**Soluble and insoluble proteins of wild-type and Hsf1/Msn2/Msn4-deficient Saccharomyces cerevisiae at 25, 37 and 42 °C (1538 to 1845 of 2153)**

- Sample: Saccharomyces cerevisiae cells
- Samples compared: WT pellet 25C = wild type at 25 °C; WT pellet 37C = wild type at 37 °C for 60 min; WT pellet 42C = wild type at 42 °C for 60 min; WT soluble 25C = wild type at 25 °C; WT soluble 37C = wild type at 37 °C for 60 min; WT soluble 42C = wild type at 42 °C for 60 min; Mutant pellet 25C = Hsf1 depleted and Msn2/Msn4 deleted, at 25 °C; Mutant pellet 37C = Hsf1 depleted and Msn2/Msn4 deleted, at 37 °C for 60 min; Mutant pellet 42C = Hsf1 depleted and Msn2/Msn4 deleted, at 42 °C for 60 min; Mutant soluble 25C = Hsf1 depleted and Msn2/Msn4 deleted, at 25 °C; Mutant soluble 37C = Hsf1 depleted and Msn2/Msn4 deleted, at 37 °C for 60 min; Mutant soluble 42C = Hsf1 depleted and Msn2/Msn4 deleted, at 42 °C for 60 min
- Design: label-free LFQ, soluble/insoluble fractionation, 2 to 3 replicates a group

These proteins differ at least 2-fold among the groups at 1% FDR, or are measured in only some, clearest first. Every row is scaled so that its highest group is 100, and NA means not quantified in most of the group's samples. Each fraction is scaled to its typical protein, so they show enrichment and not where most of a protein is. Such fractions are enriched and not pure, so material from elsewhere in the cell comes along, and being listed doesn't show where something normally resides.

gene	accession	WT pellet 25C	WT pellet 37C	WT pellet 42C	WT soluble 25C	WT soluble 37C	WT soluble 42C	Mutant pellet 25C	Mutant pellet 37C	Mutant pellet 42C	Mutant soluble 25C	Mutant soluble 37C	Mutant soluble 42C
TUP1	P16649	53	34	72	91	70	94	52	64	77	93	100	99
LSM8	P47093	NA	NA	33	53	43	53	NA	60	39	62	90	100
ILV2	P07342	53	43	47	83	77	89	50	46	71	100	96	91
MEF1	P25039	56	25	52	85	94	64	39	57	76	83	100	72
HIP1	P06775	100	46	15	NA	NA	NA	91	17	33	NA	NA	NA
DHR2	P36009	92	100	95	83	18	23	83	42	37	32	16	NA
SUB1	P54000	63	76	31	75	80	89	74	58	29	71	100	91
NPA3	P47122	65	28	89	100	73	82	47	55	76	97	63	64
RSA4	P25382	100	63	51	48	16	44	81	41	34	36	33	28
OSM1	P21375	62	100	54	24	28	24	70	42	43	24	25	39
RFC1	P38630	71	75	81	38	50	29	98	100	61	34	24	49
ACS2	P52910	72	41	58	73	80	84	72	64	82	81	100	94
SMY2	P32909	70	70	62	66	58	53	65	77	100	65	37	26
CHS2	P14180	80	23	31	NA	NA	NA	100	49	52	NA	NA	NA
SSA2	P10592	50	68	86	52	100	97	48	43	50	45	37	50
PEP4	P07267	60	84	56	41	100	53	48	36	44	35	36	52
URA7	P28274	57	34	64	100	86	95	58	40	79	95	87	90
PBI2	P0CT04	28	31	21	50	100	94	28	22	12	13	66	35
VPS30	Q02948	90	100	29	23	NA	27	78	68	33	28	16	9
SUN4	P53616	33	NA	NA	84	39	70	28	27	73	100	75	47
ASK10	P48361	90	100	51	27	43	43	68	58	37	36	55	50
SMF3	Q12078	52	66	37	50	59	NA	61	42	32	82	100	NA
PBP1	P53297	74	100	53	42	37	49	81	63	66	42	40	46
ARF2	P19146	27	26	31	50	79	59	29	57	34	74	71	100
RPC19	P28000	55	55	49	84	76	79	54	48	37	88	87	100
COX4	P04037	70	66	52	82	42	54	81	35	46	74	84	100
RMD9	P53140	89	64	74	59	32	49	78	63	100	46	41	23
GCV2	P49095	38	36	45	80	95	95	34	55	47	77	100	78
RPL9A	P05738	100	100	57	35	34	46	90	71	42	31	30	41
MRS6	P32864	29	24	44	62	100	58	29	31	50	80	72	59
TFA2	P36145	60	66	25	100	78	67	76	39	33	58	60	61
EXO70	P19658	55	44	68	30	29	21	57	74	100	28	28	NA
JIP5	Q06214	97	87	100	50	31	45	84	60	59	50	40	27
FSH3	Q99369	33	30	63	86	72	32	38	64	71	100	71	NA
DUN1	P39009	45	50	90	45	63	23	43	83	100	56	29	NA
SSQ1	Q05931	19	NA	64	100	73	65	17	66	99	66	75	68
BMT5	P40493	48	100	86	16	43	NA	93	NA	59	NA	NA	NA
GDH1	P07262	59	34	60	79	80	86	66	72	94	96	80	100
RPL30	P14120	78	100	34	41	44	55	99	55	33	38	37	51
CAJ1	P39101	47	48	58	94	96	98	46	31	43	92	99	100
RPS7A	P26786	83	100	52	44	36	47	88	55	51	40	38	55
PEP8	P40335	21	26	42	17	30	25	29	100	45	20	31	36
SFB3	P38810	59	56	53	32	30	40	56	100	53	37	35	31
ZNG1	P53729	27	23	41	73	76	68	28	39	100	63	64	56
MRPL40	P36534	71	100	46	37	29	45	97	68	45	40	43	48
POL12	P38121	43	12	16	100	74	34	76	41	NA	87	82	46
ARC40	P38328	40	53	37	47	100	71	49	41	33	63	75	95
PUP1	P25043	54	34	70	71	73	100	54	83	81	81	93	94
ABD1	P32783	21	48	NA	68	82	78	55	60	39	94	100	67
HMO1	Q03973	68	79	35	96	99	68	69	44	30	76	87	100
CPR2	P23285	41	100	NA	56	56	26	79	63	NA	72	13	77
ALG14	P38242	50	68	100	NA	NA	NA	64	NA	52	20	14	NA
PDI1	P17967	39	72	56	55	89	100	40	67	50	66	96	91
STE3	P06783	22	52	NA	NA	87	100	47	46	39	11	64	91
PAM1	P37304	100	90	60	30	27	39	60	68	49	37	38	29
DUS3	Q06053	49	25	66	100	70	69	54	44	71	77	56	26
PHO85	P17157	30	33	33	58	79	85	23	52	26	67	93	100
UBP15	P50101	31	44	37	18	70	NA	33	100	67	23	25	73
HSF1	P10961	74	89	NA	28	19	27	45	100	NA	22	32	37
RPL8A	P17076	87	100	33	33	38	34	96	59	29	24	36	38
EIS1	Q05050	67	100	86	81	74	95	48	43	43	45	40	57
PBY1	P38254	28	25	59	98	65	58	24	58	100	83	50	NA
SSC1	P0CS90	61	84	82	71	100	91	55	45	57	66	84	78
EXO84	P38261	63	100	65	45	36	19	64	90	95	46	36	61
MPP10	P47083	92	100	73	52	44	51	97	67	55	50	46	42
LSM2	P38203	18	20	42	57	100	38	25	39	31	67	38	53
PDE2	P06776	28	35	26	38	57	72	32	28	42	49	40	100
DJP1	P40564	50	46	100	15	16	16	63	41	45	14	17	26
YPR063C	Q12160	100	49	47	NA	NA	NA	93	56	43	NA	NA	NA
HAT1	Q12341	50	26	94	100	68	64	44	66	61	80	70	68
HIS1	P00498	52	37	39	84	100	98	38	65	47	85	77	99
LAP3	Q01532	43	44	56	79	85	79	41	100	54	87	69	83
RRS1	Q08746	45	58	27	39	48	79	44	32	13	68	51	100
YLR419W	Q06698	86	100	95	38	22	52	67	63	100	21	NA	NA
SMD3	P43321	24	27	23	91	42	57	38	32	18	59	58	100
HHO1	P53551	84	87	67	68	55	72	100	43	39	68	29	66
MAK11	P20484	83	86	61	50	35	54	100	54	35	43	40	60
HTL1	Q9URQ5	35	25	31	100	51	42	30	34	35	64	59	90
TMA22	P47089	76	82	64	51	56	40	100	86	77	44	64	43
TRM13	Q12383	NA	NA	26	52	66	95	NA	NA	NA	74	75	100
GUT2	P32191	76	89	76	NA	NA	NA	100	74	82	21	NA	NA
NAM9	P27929	75	81	76	49	38	28	100	81	77	57	32	30
YGR054W	P53235	92	100	78	59	54	57	86	79	77	51	41	51
ALD5	P40047	45	42	41	100	76	94	40	39	61	84	75	96
RXT2	P38255	35	22	50	26	36	23	36	100	70	38	41	33
GAR1	P28007	73	67	52	84	70	97	74	37	41	99	61	100
TIP41	Q12199	45	42	NA	48	58	46	56	100	76	61	63	20
RFC4	P40339	100	67	76	39	41	33	83	84	41	27	44	24
MYO3	P36006	29	48	43	43	45	39	17	100	35	20	33	30
PHO90	P39535	82	37	NA	NA	NA	NA	100	19	43	NA	NA	NA
VPS9	P54787	25	NA	19	70	64	92	NA	38	65	77	100	73
RRP17	Q04031	66	62	55	27	24	35	100	58	44	43	25	21
SFK1	P35735	100	35	47	NA	NA	NA	69	27	32	NA	NA	NA
OPY2	Q06810	63	100	68	23	33	NA	77	76	NA	21	25	NA
MIT1	P40002	25	17	31	17	20	15	26	38	100	18	12	12
YPK9	Q12697	76	100	53	35	NA	20	61	49	44	18	NA	NA
SNF4	P12904	40	31	36	87	96	100	32	45	28	70	81	85
DOT5	P40553	32	38	28	39	49	45	41	32	29	69	82	100
TRM3	Q07527	100	53	79	46	22	28	67	45	48	38	22	27
GSP2	P32836	NA	38	22	34	100	86	NA	NA	NA	21	39	NA
RPT6	Q01939	73	63	96	45	50	41	72	100	99	41	44	48
RQC1	Q05468	84	100	49	37	42	53	98	75	19	39	42	50
SBP1	P10080	77	83	38	51	100	94	72	44	33	64	73	92
RET2	P43621	76	47	69	33	47	37	64	100	77	51	47	36
ANT1	Q06497	71	60	55	NA	NA	NA	100	47	43	NA	NA	NA
SUI2	P20459	53	57	50	88	96	88	52	42	48	97	100	91
IMP3	P32899	99	87	80	64	33	35	88	100	47	43	32	22
PDR15	Q04182	100	19	17	35	37	39	19	18	NA	43	57	60
LRO1	P40345	44	54	32	100	NA	NA	44	30	39	NA	NA	NA
EMC4	P53073	61	82	53	NA	NA	NA	100	63	44	NA	NA	NA
MPM1	P40364	23	56	47	41	100	49	23	55	52	40	54	35
PIR1	Q03178	NA	NA	NA	17	NA	27	NA	79	100	24	30	49
NOP53	Q12080	100	61	65	59	30	46	99	60	53	51	39	34
PRE5	P40302	52	42	70	73	89	76	49	100	83	74	86	73
SEC21	P32074	79	56	100	49	57	41	63	76	95	45	50	42
PBR1	P53878	47	42	28	21	100	25	49	33	32	19	22	23
YPL245W	Q12179	79	100	86	77	63	26	65	45	95	57	43	NA
IAH1	P41734	NA	NA	38	73	81	38	NA	28	40	100	66	26
CLP1	Q08685	24	15	27	26	52	43	26	100	34	51	42	19
MET18	P40469	76	54	100	63	80	34	69	88	99	71	49	23
RSC58	Q07979	86	83	73	48	60	34	100	88	96	51	45	29
POP5	P28005	62	67	84	64	37	32	64	100	58	58	37	32
YLR460C/YCR102C	P54007	NA	NA	NA	66	71	42	NA	23	56	100	92	53
CHS7	P38843	53	51	28	NA	NA	NA	100	33	17	NA	NA	NA
OPT1	P40897	100	NA	NA	NA	NA	NA	79	25	25	NA	NA	NA
SYN8	P31377	73	80	NA	18	19	NA	100	71	NA	30	31	NA
RPF2	P36160	100	85	41	71	40	69	94	38	36	67	64	52
COQ2	P32378	77	64	44	NA	15	NA	100	65	42	NA	NA	NA
PHM7	Q12252	72	100	43	24	31	33	69	79	73	28	34	38
RIM2	P38127	93	76	63	NA	NA	NA	100	55	48	NA	NA	NA
CWH41	P53008	38	39	51	74	68	69	27	29	29	69	83	100
ATG19	P35193	20	36	70	60	35	47	NA	100	81	53	71	63
MRPL37	P36532	52	75	29	66	100	73	68	31	NA	81	81	91
GIS1	Q03833	56	32	100	51	50	47	87	91	16	40	44	42
RPS28A/RPS28B	Q3E7X9	41	60	37	77	55	99	47	40	37	89	86	100
PAD1	P33751	61	79	62	34	25	33	68	75	100	39	26	27
NAT3	Q06504	61	45	49	24	23	30	45	57	100	30	NA	NA
SYO1	Q07395	62	33	100	90	69	68	55	25	81	78	56	21
TIM12	P32830	51	54	45	26	30	27	71	100	43	37	43	28
MAD2	P40958	NA	NA	23	59	65	34	NA	32	45	84	100	70
ACC1	Q00955	83	63	100	56	59	40	94	86	100	59	46	51
PPN1	Q04119	25	33	NA	53	70	66	29	22	NA	60	52	100
CWP1	P28319	34	53	27	42	57	70	42	30	35	57	72	100
YRA2	P36036	45	49	35	82	89	93	55	36	37	86	100	98
RPC17	P47076	42	31	50	80	78	57	38	43	59	86	80	100
MRPL28	P36527	64	100	69	30	31	49	95	63	NA	29	25	NA
MRPS17	Q03246	71	79	74	47	32	40	87	100	80	62	43	39
YER034W	P40022	57	85	39	70	63	97	47	24	NA	60	100	92
TPT1	Q12272	41	33	53	100	94	36	37	59	43	89	80	NA
VPS52	P39904	87	88	NA	NA	13	NA	NA	100	NA	NA	NA	NA
TAF6	P53040	100	77	89	59	65	32	87	85	81	53	39	36
RRP8	P38961	99	82	100	72	49	NA	79	47	58	64	34	22
NUP60	P39705	74	99	60	45	38	47	100	75	49	48	55	58
RRP40	Q08285	40	35	57	100	83	97	45	68	65	95	73	97
ADH3	P07246	46	51	68	69	83	89	41	57	61	60	100	82
URH1	Q04179	NA	NA	NA	24	22	28	NA	42	NA	25	100	35
TEF1	P02994	77	45	56	54	78	100	60	42	45	58	89	83
SAM3	Q08986	81	75	51	NA	NA	NA	100	36	49	NA	NA	NA
PEA2	P40091	53	29	65	68	13	NA	100	56	95	NA	NA	NA
VTC5	P38966	82	100	85	NA	NA	NA	75	57	47	NA	NA	NA
PMC1	P38929	100	52	74	NA	11	35	72	55	46	32	29	58
SGM1	P47166	19	33	NA	51	60	59	38	NA	21	77	100	68
DET1	Q99288	23	45	33	100	70	81	32	44	31	54	53	100
GLE1	Q12315	74	80	91	27	25	39	84	93	100	51	42	61
PUB1	P32588	52	44	57	96	58	79	44	49	87	78	100	49
FET4	P40988	100	NA	NA	42	47	NA	96	NA	28	76	44	NA
SRP68	P38687	90	79	93	56	44	54	91	100	100	60	40	54
CDC53	Q12018	83	69	63	48	47	43	80	100	75	30	37	22
COG6	P53959	43	24	70	40	13	21	41	83	100	31	21	NA
MET7	Q08645	31	40	45	79	79	79	57	60	37	88	94	100
RPA12	P32529	100	74	40	90	55	70	91	44	33	78	79	57
RER1	P25560	96	68	42	NA	NA	NA	100	49	38	NA	NA	NA
YPL247C	Q12523	NA	69	53	34	100	57	NA	25	NA	32	22	NA
ARC18	Q05933	33	25	44	61	100	70	28	34	28	74	88	70
EBS1	Q03466	78	71	100	37	32	44	72	94	82	23	NA	NA
SVL3	Q03088	88	63	100	39	30	46	86	78	74	53	42	54
NOP58	Q12499	100	63	70	44	46	48	81	40	57	43	48	40
AIM46	P38885	57	100	82	30	39	36	64	38	77	31	22	47
CYR1	P08678	65	100	48	27	21	27	26	44	18	25	31	30
RCN1	P36054	NA	NA	NA	22	36	29	NA	NA	NA	19	31	100
MON2	P48563	55	72	97	27	70	55	86	100	52	31	20	62
BNA5	Q05979	NA	NA	NA	81	93	93	NA	63	38	100	84	87
RMD5	Q12508	26	48	63	NA	38	NA	24	93	100	NA	NA	NA
YDR391C	Q04170	54	60	62	78	100	58	65	49	24	26	27	31
PTK2	P47116	100	96	70	51	78	60	62	67	28	24	29	31
NCS2	P53923	59	50	100	30	NA	NA	55	61	63	26	NA	NA
YML082W	Q04533	NA	NA	NA	82	59	73	NA	NA	31	74	67	100
SAG1	P20840	NA	34	NA	38	36	40	27	NA	NA	77	62	100
RPM2	Q02773	65	53	100	NA	26	NA	58	85	94	NA	NA	NA
RKM4	Q12504	58	53	91	84	74	28	52	60	100	77	98	NA
ABF1	P14164	48	19	48	59	62	74	62	48	75	100	94	96
TRL1	P09880	30	17	29	67	54	100	21	19	74	54	48	NA
RLF2	Q12495	35	25	NA	99	100	48	45	32	65	98	93	44
SPC24	Q04477	27	33	22	100	72	52	NA	30	41	75	61	58
CTF18	P49956	64	100	29	72	21	NA	51	78	NA	NA	NA	NA
SKI8	Q02793	26	37	65	63	52	90	33	67	47	75	100	78
HEL2	Q05580	77	100	57	31	27	28	73	71	58	30	31	30
ADH4	P10127	17	NA	NA	43	41	37	41	46	NA	36	100	83
NRD1	P53617	40	23	44	100	56	34	28	18	37	61	46	29
TIF11	P38912	72	60	36	42	37	74	92	38	26	55	90	100
HTA2/HTA1	P04912	51	43	27	33	43	54	72	32	28	46	40	100
LEO1	P38439	38	40	45	66	69	86	46	59	60	76	100	99
STM1	P39015	59	100	40	48	48	57	75	56	26	51	58	75
HCS1	P34243	62	100	40	46	25	41	79	43	33	40	31	31
NOP6	Q07623	95	69	42	84	71	89	100	44	41	70	74	91
VMA2	P16140	61	68	100	64	62	58	50	74	75	61	45	53
SIW14	P53965	NA	NA	32	94	100	72	NA	37	36	88	79	98
NSP1	P14907	83	89	75	40	36	49	100	80	46	44	56	60
ESF2	P53743	62	57	33	83	80	89	75	29	37	100	74	97
BER1	Q06688	43	43	NA	25	22	NA	55	47	100	27	19	NA
CMS1	Q07897	77	83	54	98	56	83	74	57	20	83	69	100
YMR178W	Q03219	63	42	73	85	100	99	32	62	64	76	64	80
YCR061W	P25639	32	100	25	NA	NA	NA	24	NA	NA	NA	NA	NA
SPB1	P25582	69	63	56	97	86	76	61	40	23	100	80	82
ILS1	P09436	76	42	69	95	87	91	72	61	67	89	83	100
GLO3	P38682	100	85	95	35	55	46	98	77	63	47	51	39
DBP9	Q06218	100	73	76	54	43	46	82	56	62	44	42	37
MRPL15	P36523	65	90	57	63	46	28	100	69	49	47	34	28
VID22	Q05934	22	NA	36	42	51	51	39	100	63	84	50	69
VPS53	P47061	86	70	100	34	20	69	67	94	74	48	64	95
RPD3	P32561	88	71	90	53	64	29	78	100	71	42	31	46
SST2	P11972	91	66	58	33	NA	NA	94	50	100	23	NA	NA
NAB3	P38996	51	39	52	82	99	80	53	34	39	66	100	74
UBR1	P19812	26	17	41	34	41	26	32	100	17	58	32	32
FLC2	P39719	62	40	43	33	18	NA	100	31	35	35	NA	NA
GRH1	Q04410	58	72	52	64	67	81	57	39	25	77	100	84
BUD17	P53727	22	NA	NA	64	49	67	NA	33	46	78	100	74
PAB1	P04147	76	100	45	56	44	62	79	53	59	54	51	47
ADH5	P38113	NA	14	35	100	48	34	NA	78	30	NA	31	23
ATP5	P09457	96	86	49	99	90	69	100	54	38	90	78	86
NOP1	P15646	100	78	62	46	40	65	98	48	44	40	46	49
MCM3	P24279	61	61	52	48	53	32	48	71	100	54	72	23
STU2	P46675	64	48	80	23	NA	NA	58	100	97	22	NA	NA
COQ6	P53318	71	100	75	NA	39	22	51	44	34	NA	35	31
MRP7	P12687	69	78	41	39	37	61	100	45	51	39	18	51
DUS4	Q06063	38	28	48	100	43	NA	NA	35	64	56	28	NA
NUP2	P32499	57	69	44	67	48	71	58	46	41	73	100	98
SPA2	P23201	84	24	50	69	74	75	83	51	84	88	100	59
HTB1/HTB2	P02293	84	65	36	69	39	75	100	44	41	70	84	68
HUL5	P53119	49	84	82	26	48	39	62	100	73	28	36	25
COG2	P53271	54	60	83	41	36	26	39	100	93	45	NA	NA
DOA1	P36037	61	45	49	90	92	72	43	63	76	83	79	100
UTP18	P40362	100	87	77	57	45	41	99	55	47	39	41	44
BRE1	Q07457	93	100	73	53	53	39	95	68	53	43	55	38
VPS4	P52917	33	21	20	100	56	35	21	22	46	47	73	62
SUI3	P09064	85	87	56	84	68	81	100	52	46	75	74	88
ARP2	P32381	41	45	43	70	98	81	45	57	60	70	100	85
ATG29	Q12092	NA	NA	22	NA	100	35	NA	69	NA	NA	78	NA
SPC3	Q12133	98	57	53	NA	NA	NA	100	56	36	NA	NA	NA
YGR266W	P53326	60	83	73	50	31	35	100	65	57	53	50	65
SEC28	P40509	49	35	60	56	83	50	37	100	76	64	48	47
SSP120	P39931	71	100	60	26	61	53	94	74	50	29	60	64
IPI1	P38803	76	65	74	30	34	NA	100	49	77	40	31	NA
AIM6	Q07716	57	100	43	25	41	41	98	46	59	43	33	58
KIN28	P06242	52	NA	84	58	40	33	NA	87	100	67	53	NA
ACF4	P47129	96	NA	67	46	26	39	96	100	76	39	42	NA
CCA1	P21269	34	19	51	88	53	41	34	53	80	74	41	100
PRE6	P40303	38	37	68	62	100	63	39	70	59	61	60	65
HPA3	P39979	NA	NA	NA	72	70	100	NA	22	25	100	74	72
LYS12	P40495	66	42	44	88	78	95	46	55	50	89	100	93
CGI121	Q03705	47	41	55	100	92	78	59	88	63	100	87	84
WHI4	Q07655	38	25	78	29	22	20	23	100	88	36	24	NA
NUP49	Q02199	88	96	60	40	29	38	100	77	91	49	32	32
AVL9	Q12500	47	NA	32	55	60	67	39	39	78	75	80	100
NHP2	P32495	73	78	59	33	64	52	100	54	24	42	76	53
KEI1	Q06346	67	54	38	NA	NA	NA	100	37	33	NA	NA	NA
FUS3	P16892	52	44	100	36	49	NA	53	93	89	35	NA	NA
ATP14	Q12349	54	51	33	36	43	69	40	31	27	62	67	100
MDN1	Q12019	100	42	68	43	45	29	90	58	82	47	30	33
DFG5	Q05031	63	92	79	41	NA	NA	100	57	36	29	34	NA
IFM1	P25038	100	92	87	44	NA	34	97	58	45	34	38	NA
RRP36	Q12481	97	99	43	86	41	84	100	72	30	58	47	54
YGR237C	P50089	56	100	100	30	59	67	71	59	41	39	41	34
YDR239C	Q03780	73	56	100	32	37	20	84	85	65	30	33	59
NHA1	Q99271	88	100	58	NA	18	32	86	61	NA	NA	29	45
YSH1	Q06224	71	76	60	36	41	27	64	93	100	32	25	NA
TED1	P40533	100	62	58	NA	NA	NA	84	60	36	NA	NA	NA
SIM1	P40472	26	71	48	48	79	52	31	96	100	62	72	40
APE2	P32454	51	49	67	71	100	91	52	87	74	71	95	96
RFC2	P40348	100	83	76	46	48	47	99	69	77	50	42	39
TIF6	Q12522	78	100	32	61	39	60	79	53	36	48	40	58
UBC7	Q02159	38	49	36	31	28	NA	47	95	100	33	18	36
RSM25	P40496	82	100	80	41	30	50	99	90	82	43	54	42
FCP1	Q03254	32	NA	41	100	60	64	31	38	29	71	64	68
YNR040W	P53736	43	88	22	NA	NA	NA	100	75	37	NA	NA	NA
RIM15	P43565	17	100	68	65	88	26	93	38	39	53	40	37
RDH54	P38086	100	69	91	23	85	86	81	94	82	68	NA	89
VAM7	P32912	32	37	21	60	58	56	52	47	52	56	100	66
NOT3	P06102	57	100	52	40	36	38	64	58	76	49	40	38
ARL1	P38116	38	40	36	89	62	82	38	43	50	82	100	95
RSM7	P47150	69	67	57	45	34	39	85	100	74	54	36	42
COX20	Q04935	89	100	69	NA	NA	NA	67	45	35	NA	NA	NA
MRPS16	Q02608	100	92	42	53	40	25	99	67	47	42	35	29
MRPL13	Q02204	87	97	40	46	47	46	100	75	41	57	52	65
ADE4	P04046	74	40	47	93	92	100	57	53	66	84	90	88
FZO1	P38297	58	57	34	22	29	100	53	30	35	NA	39	NA
NSA2	P40078	78	47	87	41	38	36	100	50	69	50	29	39
PIR3	Q03180	NA	25	NA	NA	NA	100	NA	92	NA	NA	64	NA
RPS15	Q01855	39	100	35	84	72	94	68	42	41	91	63	90
ZEO1	Q08245	58	38	41	36	46	68	64	31	40	49	61	100
RPL33B	P41056	94	100	49	58	57	73	95	54	41	59	57	81
PRS3	P38689	65	44	55	78	85	100	57	57	59	90	73	96
DOM34	P33309	62	78	71	63	66	39	67	69	100	44	45	NA
SNF2	P22082	70	NA	100	29	24	NA	96	76	72	NA	21	26
SRB2	P34162	28	31	53	88	86	76	35	63	52	100	97	48
BGL2	P15703	45	47	49	35	57	77	43	54	52	60	67	100
DMA1	P38823	37	40	89	33	28	NA	50	100	60	46	NA	NA
TIF35	Q04067	57	55	77	82	91	83	65	47	81	100	94	74